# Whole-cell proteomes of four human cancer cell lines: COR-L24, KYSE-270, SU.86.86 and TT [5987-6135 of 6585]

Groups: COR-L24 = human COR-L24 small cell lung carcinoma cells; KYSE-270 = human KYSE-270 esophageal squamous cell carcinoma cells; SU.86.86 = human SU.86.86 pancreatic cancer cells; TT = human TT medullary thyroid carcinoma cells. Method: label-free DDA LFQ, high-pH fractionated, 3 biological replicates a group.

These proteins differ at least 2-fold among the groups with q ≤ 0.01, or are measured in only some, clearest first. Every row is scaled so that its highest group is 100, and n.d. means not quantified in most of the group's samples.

{"Gene name": "NEU3", "COR-L24": 100, "KYSE-270": 33, "SU.86.86": "n.d.", "TT": 47}
{"Gene name": "ATP6V1F", "COR-L24": 69, "KYSE-270": 49, "SU.86.86": 50, "TT": 100}
{"Gene name": "MEST", "COR-L24": 50, "KYSE-270": 41, "SU.86.86": 100, "TT": 51}
{"Gene name": "GNB4", "COR-L24": 53, "KYSE-270": 100, "SU.86.86": 44, "TT": "n.d."}
{"Gene name": "SZT2", "COR-L24": 100, "KYSE-270": 88, "SU.86.86": 30, "TT": 45}
{"Gene name": "CASK", "COR-L24": 49, "KYSE-270": 77, "SU.86.86": 70, "TT": 100}
{"Gene name": "SIRPA/SIRPB1", "COR-L24": 39, "KYSE-270": 100, "SU.86.86": "n.d.", "TT": "n.d."}
{"Gene name": "VPS41", "COR-L24": 82, "KYSE-270": 65, "SU.86.86": 36, "TT": 100}
{"Gene name": "ATF7IP", "COR-L24": 50, "KYSE-270": 100, "SU.86.86": 58, "TT": 44}
{"Gene name": "CLPP", "COR-L24": 49, "KYSE-270": 60, "SU.86.86": 67, "TT": 100}
{"Gene name": "LRRC38", "COR-L24": 100, "KYSE-270": 67, "SU.86.86": "n.d.", "TT": 28}
{"Gene name": "KAT6B", "COR-L24": 63, "KYSE-270": 29, "SU.86.86": "n.d.", "TT": 100}
{"Gene name": "MRPL54", "COR-L24": 45, "KYSE-270": 73, "SU.86.86": 97, "TT": 100}
{"Gene name": "FAM8A1", "COR-L24": 45, "KYSE-270": 51, "SU.86.86": "n.d.", "TT": 100}
{"Gene name": "STAMBPL1", "COR-L24": 31, "KYSE-270": "n.d.", "SU.86.86": 100, "TT": "n.d."}
{"Gene name": "PLEKHM2", "COR-L24": 28, "KYSE-270": 51, "SU.86.86": 100, "TT": "n.d."}
{"Gene name": "COMMD4", "COR-L24": 67, "KYSE-270": 42, "SU.86.86": 54, "TT": 100}
{"Gene name": "PARP2", "COR-L24": 100, "KYSE-270": 46, "SU.86.86": 60, "TT": 67}
{"Gene name": "RELA", "COR-L24": 83, "KYSE-270": 50, "SU.86.86": 59, "TT": 100}
{"Gene name": "RAB5C", "COR-L24": 100, "KYSE-270": 49, "SU.86.86": 80, "TT": 72}
{"Gene name": "DGUOK", "COR-L24": 40, "KYSE-270": 50, "SU.86.86": 99, "TT": 100}
{"Gene name": "MLLT1", "COR-L24": 47, "KYSE-270": 85, "SU.86.86": 63, "TT": 100}
{"Gene name": "GNB2", "COR-L24": 91, "KYSE-270": 60, "SU.86.86": 100, "TT": 49}
{"Gene name": "KCT2", "COR-L24": 100, "KYSE-270": 44, "SU.86.86": 36, "TT": 75}
{"Gene name": "ARHGAP23", "COR-L24": "n.d.", "KYSE-270": 43, "SU.86.86": 35, "TT": 100}
{"Gene name": "TRPV4", "COR-L24": 100, "KYSE-270": 78, "SU.86.86": 37, "TT": "n.d."}
{"Gene name": "SIRT3", "COR-L24": 46, "KYSE-270": 100, "SU.86.86": 86, "TT": 47}
{"Gene name": "ACTL6A", "COR-L24": 94, "KYSE-270": 100, "SU.86.86": 62, "TT": 49}
{"Gene name": "COL13A1", "COR-L24": 100, "KYSE-270": "n.d.", "SU.86.86": 38, "TT": "n.d."}
{"Gene name": "TAF1L", "COR-L24": "n.d.", "KYSE-270": 43, "SU.86.86": 60, "TT": 100}
{"Gene name": "HOOK3", "COR-L24": 100, "KYSE-270": 76, "SU.86.86": 84, "TT": 46}
{"Gene name": "MLYCD", "COR-L24": 49, "KYSE-270": 100, "SU.86.86": 42, "TT": 83}
{"Gene name": "AGPAT3", "COR-L24": 67, "KYSE-270": 44, "SU.86.86": 85, "TT": 100}
{"Gene name": "RBP1", "COR-L24": 98, "KYSE-270": "n.d.", "SU.86.86": 42, "TT": 100}
{"Gene name": "CYTH3", "COR-L24": 100, "KYSE-270": 53, "SU.86.86": 37, "TT": 41}
{"Gene name": "SMARCC1", "COR-L24": 52, "KYSE-270": 100, "SU.86.86": 84, "TT": 48}
{"Gene name": "COQ7", "COR-L24": 48, "KYSE-270": 81, "SU.86.86": 72, "TT": 100}
{"Gene name": "KLF4", "COR-L24": 30, "KYSE-270": "n.d.", "SU.86.86": 100, "TT": "n.d."}
{"Gene name": "HDAC1", "COR-L24": 67, "KYSE-270": 100, "SU.86.86": 79, "TT": 49}
{"Gene name": "ANKIB1", "COR-L24": 100, "KYSE-270": 44, "SU.86.86": 60, "TT": 30}
{"Gene name": "VAMP7", "COR-L24": 100, "KYSE-270": 73, "SU.86.86": 47, "TT": 64}
{"Gene name": "TMX4", "COR-L24": 76, "KYSE-270": 42, "SU.86.86": 47, "TT": 100}
{"Gene name": "VRK2", "COR-L24": 46, "KYSE-270": 62, "SU.86.86": 100, "TT": 41}
{"Gene name": "TRMT112", "COR-L24": 83, "KYSE-270": 39, "SU.86.86": 69, "TT": 100}
{"Gene name": "GPR39", "COR-L24": "n.d.", "KYSE-270": 33, "SU.86.86": 100, "TT": 65}
{"Gene name": "SLC6A6", "COR-L24": 30, "KYSE-270": 100, "SU.86.86": "n.d.", "TT": "n.d."}
{"Gene name": "HEBP1", "COR-L24": 47, "KYSE-270": 100, "SU.86.86": 65, "TT": 69}
{"Gene name": "COA1", "COR-L24": 100, "KYSE-270": 40, "SU.86.86": 45, "TT": 70}
{"Gene name": "TRMT61B", "COR-L24": 45, "KYSE-270": 100, "SU.86.86": 62, "TT": 70}
{"Gene name": "CDCA5", "COR-L24": 46, "KYSE-270": 87, "SU.86.86": 100, "TT": 84}
{"Gene name": "TMEM160", "COR-L24": 48, "KYSE-270": 37, "SU.86.86": 100, "TT": 81}
{"Gene name": "MZT2B", "COR-L24": 30, "KYSE-270": 38, "SU.86.86": 42, "TT": 100}
{"Gene name": "ACOT13", "COR-L24": 100, "KYSE-270": 86, "SU.86.86": 40, "TT": 76}
{"Gene name": "LYRM7", "COR-L24": 45, "KYSE-270": 66, "SU.86.86": 100, "TT": 63}
{"Gene name": "UBFD1", "COR-L24": 47, "KYSE-270": 50, "SU.86.86": 50, "TT": 100}
{"Gene name": "NBEA", "COR-L24": 44, "KYSE-270": "n.d.", "SU.86.86": "n.d.", "TT": 100}
{"Gene name": "FCGRT", "COR-L24": 100, "KYSE-270": 31, "SU.86.86": 68, "TT": 73}
{"Gene name": "NPM2", "COR-L24": 87, "KYSE-270": 38, "SU.86.86": "n.d.", "TT": 100}
{"Gene name": "SNX30", "COR-L24": 95, "KYSE-270": 100, "SU.86.86": "n.d.", "TT": 34}
{"Gene name": "CNNM4", "COR-L24": 49, "KYSE-270": 62, "SU.86.86": 100, "TT": 55}
{"Gene name": "MRPL14", "COR-L24": 42, "KYSE-270": 73, "SU.86.86": 81, "TT": 100}
{"Gene name": "NXPH4", "COR-L24": 45, "KYSE-270": 36, "SU.86.86": "n.d.", "TT": 100}
{"Gene name": "TCF7L2", "COR-L24": "n.d.", "KYSE-270": 100, "SU.86.86": 34, "TT": "n.d."}
{"Gene name": "TUBB6", "COR-L24": 63, "KYSE-270": 66, "SU.86.86": 43, "TT": 100}
{"Gene name": "ARMCX3", "COR-L24": 49, "KYSE-270": 79, "SU.86.86": 50, "TT": 100}
{"Gene name": "OSMR", "COR-L24": "n.d.", "KYSE-270": 49, "SU.86.86": 100, "TT": "n.d."}
{"Gene name": "DOHH", "COR-L24": 100, "KYSE-270": 46, "SU.86.86": 56, "TT": 90}
{"Gene name": "RPS2", "COR-L24": 50, "KYSE-270": 82, "SU.86.86": 100, "TT": 63}
{"Gene name": "OTUD6B", "COR-L24": 75, "KYSE-270": 45, "SU.86.86": 53, "TT": 100}
{"Gene name": "SMAD2", "COR-L24": 100, "KYSE-270": 47, "SU.86.86": 85, "TT": 72}
{"Gene name": "CCDC43", "COR-L24": 100, "KYSE-270": 86, "SU.86.86": 32, "TT": 52}
{"Gene name": "NFKBIE", "COR-L24": 100, "KYSE-270": "n.d.", "SU.86.86": "n.d.", "TT": 41}
{"Gene name": "CUL4A", "COR-L24": 47, "KYSE-270": 100, "SU.86.86": 74, "TT": 65}
{"Gene name": "MRPL50", "COR-L24": 43, "KYSE-270": 100, "SU.86.86": 94, "TT": 78}
{"Gene name": "ATP9B", "COR-L24": 29, "KYSE-270": "n.d.", "SU.86.86": "n.d.", "TT": 100}
{"Gene name": "DDX19B", "COR-L24": 100, "KYSE-270": 36, "SU.86.86": 60, "TT": 74}
{"Gene name": "COP1", "COR-L24": 33, "KYSE-270": 97, "SU.86.86": 69, "TT": 100}
{"Gene name": "LEMD2", "COR-L24": 50, "KYSE-270": 73, "SU.86.86": 100, "TT": 84}
{"Gene name": "ANP32B", "COR-L24": 100, "KYSE-270": 60, "SU.86.86": 61, "TT": 43}
{"Gene name": "ATXN10", "COR-L24": 100, "KYSE-270": 49, "SU.86.86": 66, "TT": 78}
{"Gene name": "DONSON", "COR-L24": 100, "KYSE-270": 32, "SU.86.86": 89, "TT": "n.d."}
{"Gene name": "ATP6AP2", "COR-L24": 48, "KYSE-270": 95, "SU.86.86": 53, "TT": 100}
{"Gene name": "TAF5", "COR-L24": 67, "KYSE-270": 100, "SU.86.86": 47, "TT": 56}
{"Gene name": "ACVR1", "COR-L24": 84, "KYSE-270": 40, "SU.86.86": 100, "TT": 85}
{"Gene name": "LIFR", "COR-L24": 49, "KYSE-270": 33, "SU.86.86": 64, "TT": 100}
{"Gene name": "HMGXB4", "COR-L24": 100, "KYSE-270": 38, "SU.86.86": 82, "TT": 96}
{"Gene name": "FNDC10", "COR-L24": 38, "KYSE-270": 100, "SU.86.86": "n.d.", "TT": "n.d."}
{"Gene name": "POLA2", "COR-L24": 76, "KYSE-270": 100, "SU.86.86": 53, "TT": 46}
{"Gene name": "ASCC2", "COR-L24": 70, "KYSE-270": 47, "SU.86.86": 76, "TT": 100}
{"Gene name": "ARL4C", "COR-L24": 100, "KYSE-270": "n.d.", "SU.86.86": 43, "TT": "n.d."}
{"Gene name": "IWS1", "COR-L24": 53, "KYSE-270": 68, "SU.86.86": 100, "TT": 48}
{"Gene name": "ICMT", "COR-L24": 32, "KYSE-270": 54, "SU.86.86": 100, "TT": 50}
{"Gene name": "SNRPD3", "COR-L24": 55, "KYSE-270": 100, "SU.86.86": 71, "TT": 34}
{"Gene name": "NDUFB7", "COR-L24": 46, "KYSE-270": 81, "SU.86.86": 72, "TT": 100}
{"Gene name": "CHEK1", "COR-L24": 100, "KYSE-270": 48, "SU.86.86": 75, "TT": 49}
{"Gene name": "POLR2K", "COR-L24": 42, "KYSE-270": 73, "SU.86.86": 44, "TT": 100}
{"Gene name": "HNMT", "COR-L24": "n.d.", "KYSE-270": "n.d.", "SU.86.86": 42, "TT": 100}
{"Gene name": "DHFR", "COR-L24": 67, "KYSE-270": 45, "SU.86.86": 85, "TT": 100}
{"Gene name": "CRCP", "COR-L24": 33, "KYSE-270": 63, "SU.86.86": 100, "TT": 51}
{"Gene name": "NAT8L", "COR-L24": "n.d.", "KYSE-270": 100, "SU.86.86": 40, "TT": "n.d."}
{"Gene name": "MCEE", "COR-L24": 55, "KYSE-270": 100, "SU.86.86": 65, "TT": 37}
{"Gene name": "Q6ZSR9", "COR-L24": 100, "KYSE-270": 47, "SU.86.86": 49, "TT": 87}
{"Gene name": "STX5", "COR-L24": 48, "KYSE-270": 65, "SU.86.86": 94, "TT": 100}
{"Gene name": "SLC66A2", "COR-L24": 40, "KYSE-270": "n.d.", "SU.86.86": "n.d.", "TT": 100}
{"Gene name": "POLR1H", "COR-L24": "n.d.", "KYSE-270": 100, "SU.86.86": 70, "TT": 37}
{"Gene name": "TMEM41B", "COR-L24": 49, "KYSE-270": 54, "SU.86.86": 100, "TT": 96}
{"Gene name": "GALT", "COR-L24": 59, "KYSE-270": "n.d.", "SU.86.86": 41, "TT": 100}
{"Gene name": "JAKMIP1", "COR-L24": 35, "KYSE-270": "n.d.", "SU.86.86": "n.d.", "TT": 100}
{"Gene name": "EPB41L4B", "COR-L24": "n.d.", "KYSE-270": "n.d.", "SU.86.86": 36, "TT": 100}
{"Gene name": "EDEM3", "COR-L24": 47, "KYSE-270": 95, "SU.86.86": 77, "TT": 100}
{"Gene name": "LPCAT2", "COR-L24": "n.d.", "KYSE-270": 100, "SU.86.86": 50, "TT": "n.d."}
{"Gene name": "DGCR6/DGCR6L", "COR-L24": "n.d.", "KYSE-270": 35, "SU.86.86": 100, "TT": "n.d."}
{"Gene name": "COL6A2", "COR-L24": 38, "KYSE-270": 100, "SU.86.86": 84, "TT": "n.d."}
{"Gene name": "TMEM41A", "COR-L24": 38, "KYSE-270": 100, "SU.86.86": 92, "TT": 57}
{"Gene name": "TOMM5", "COR-L24": "n.d.", "KYSE-270": 100, "SU.86.86": 59, "TT": 36}
{"Gene name": "DCTPP1", "COR-L24": 46, "KYSE-270": 100, "SU.86.86": 49, "TT": 84}
{"Gene name": "ZKSCAN8", "COR-L24": 47, "KYSE-270": 100, "SU.86.86": "n.d.", "TT": 33}
{"Gene name": "SRCIN1", "COR-L24": 61, "KYSE-270": 53, "SU.86.86": "n.d.", "TT": 100}
{"Gene name": "PPP3R1", "COR-L24": 60, "KYSE-270": 32, "SU.86.86": 44, "TT": 100}
{"Gene name": "INO80D", "COR-L24": 93, "KYSE-270": "n.d.", "SU.86.86": 100, "TT": 46}
{"Gene name": "MBD1", "COR-L24": 73, "KYSE-270": 100, "SU.86.86": 47, "TT": 72}
{"Gene name": "PARD3", "COR-L24": 100, "KYSE-270": "n.d.", "SU.86.86": 53, "TT": 63}
{"Gene name": "TSC1", "COR-L24": 100, "KYSE-270": 33, "SU.86.86": "n.d.", "TT": 46}
{"Gene name": "AEBP2", "COR-L24": 38, "KYSE-270": 53, "SU.86.86": 100, "TT": 32}
{"Gene name": "GSPT2", "COR-L24": 60, "KYSE-270": 37, "SU.86.86": 32, "TT": 100}
{"Gene name": "LRIG3", "COR-L24": 32, "KYSE-270": 100, "SU.86.86": 58, "TT": "n.d."}
{"Gene name": "BCAR3", "COR-L24": 100, "KYSE-270": 85, "SU.86.86": 46, "TT": "n.d."}
{"Gene name": "AKT1", "COR-L24": 100, "KYSE-270": 49, "SU.86.86": 46, "TT": 62}
{"Gene name": "WBP4", "COR-L24": 36, "KYSE-270": 100, "SU.86.86": 72, "TT": 33}
{"Gene name": "TMEM263", "COR-L24": 86, "KYSE-270": 50, "SU.86.86": 100, "TT": 93}
{"Gene name": "SDE2", "COR-L24": 50, "KYSE-270": 100, "SU.86.86": 84, "TT": 97}
{"Gene name": "SLC35F6", "COR-L24": 37, "KYSE-270": 97, "SU.86.86": 100, "TT": 100}
{"Gene name": "MTARC1", "COR-L24": 58, "KYSE-270": 100, "SU.86.86": 49, "TT": "n.d."}
{"Gene name": "REEP4", "COR-L24": 75, "KYSE-270": 62, "SU.86.86": 100, "TT": 46}
{"Gene name": "SC5D", "COR-L24": 34, "KYSE-270": 67, "SU.86.86": 100, "TT": 90}
{"Gene name": "TUT1", "COR-L24": 42, "KYSE-270": 100, "SU.86.86": 73, "TT": 40}
{"Gene name": "HMG20B", "COR-L24": 50, "KYSE-270": 67, "SU.86.86": 100, "TT": 39}
{"Gene name": "PPP1R21", "COR-L24": 100, "KYSE-270": 49, "SU.86.86": 56, "TT": 75}
{"Gene name": "MEN1", "COR-L24": 59, "KYSE-270": 65, "SU.86.86": 100, "TT": 45}
{"Gene name": "BSPRY", "COR-L24": 39, "KYSE-270": 70, "SU.86.86": 83, "TT": 100}
{"Gene name": "YTHDC1", "COR-L24": 49, "KYSE-270": 78, "SU.86.86": 88, "TT": 100}
{"Gene name": "BNIP2", "COR-L24": 100, "KYSE-270": 34, "SU.86.86": 57, "TT": 49}
{"Gene name": "SELENOF", "COR-L24": 50, "KYSE-270": 44, "SU.86.86": 100, "TT": 64}
{"Gene name": "CPNE4", "COR-L24": "n.d.", "KYSE-270": "n.d.", "SU.86.86": 38, "TT": 100}
{"Gene name": "ARL6IP1", "COR-L24": 60, "KYSE-270": 41, "SU.86.86": 100, "TT": 31}
{"Gene name": "TMEM126A", "COR-L24": 52, "KYSE-270": 46, "SU.86.86": 100, "TT": 95}
{"Gene name": "SYTL3", "COR-L24": 100, "KYSE-270": 41, "SU.86.86": 63, "TT": "n.d."}
{"Gene name": "ZDHHC6", "COR-L24": 47, "KYSE-270": 61, "SU.86.86": 100, "TT": "n.d."}
{"Gene name": "P2RX4", "COR-L24": 89, "KYSE-270": "n.d.", "SU.86.86": 41, "TT": 100}